**Whole-cell proteome of two clinical Mycobacterium tuberculosis strains with and without sulfamethoxazole**

Total protein lysates were prepared from cultures of two Western Cape clinical isolates of Mycobacterium tuberculosis. One is K636, a drug-susceptible Beijing-lineage strain, and the other is SAWC1129, an isoniazid-resistant strain. Each strain was grown with or without sulfamethoxazole, a sulfonamide that blocks dihydropteroate synthase in folate synthesis. The lysates were digested and analysed by label-free shotgun LC-MS/MS, and proteins were compared by spectral counts.

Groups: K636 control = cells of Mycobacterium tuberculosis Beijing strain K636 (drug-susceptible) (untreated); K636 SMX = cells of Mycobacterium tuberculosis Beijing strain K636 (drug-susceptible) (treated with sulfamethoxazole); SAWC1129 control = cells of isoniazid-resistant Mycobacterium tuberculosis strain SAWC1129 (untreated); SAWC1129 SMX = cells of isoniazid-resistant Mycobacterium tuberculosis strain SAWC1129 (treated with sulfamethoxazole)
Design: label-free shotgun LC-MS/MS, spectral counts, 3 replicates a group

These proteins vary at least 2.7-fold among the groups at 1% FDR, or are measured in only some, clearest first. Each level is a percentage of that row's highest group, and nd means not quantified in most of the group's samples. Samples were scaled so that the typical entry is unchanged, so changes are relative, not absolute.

Conserved protein (CCP43602): K636 control = 41, K636 SMX = 8, SAWC1129 control = 93, SAWC1129 SMX = 100; Bifunctional F420 biosynthesis protein FbiB (fbiB): K636 control = 100, K636 SMX = 83, SAWC1129 control = nd, SAWC1129 SMX = 13; UPF0182 protein Rv3193c (Rv3193c): K636 control = 51, K636 SMX = 100, SAWC1129 control = 19, SAWC1129 SMX = 27; Conserved protein (CCP46020): K636 control = 82, K636 SMX = 100, SAWC1129 control = 35, SAWC1129 SMX = 33; Probable succinate dehydrogenase (CCP42977): K636 control = 84, K636 SMX = 100, SAWC1129 control = 34, SAWC1129 SMX = 37.

Very few proteins differ across the four groups, and the clearest differences separate the two strains rather than treated from untreated cultures. The F420 biosynthesis enzyme FbiB is abundant in K636 but was not detected in untreated SAWC1129 and is low in treated SAWC1129. A probable succinate dehydrogenase subunit and UPF0182 protein Rv3193c peak in sulfamethoxazole-treated K636. Spectral counts are imprecise for low-abundance proteins, and fewer proteins were measured in untreated SAWC1129 than in the other groups.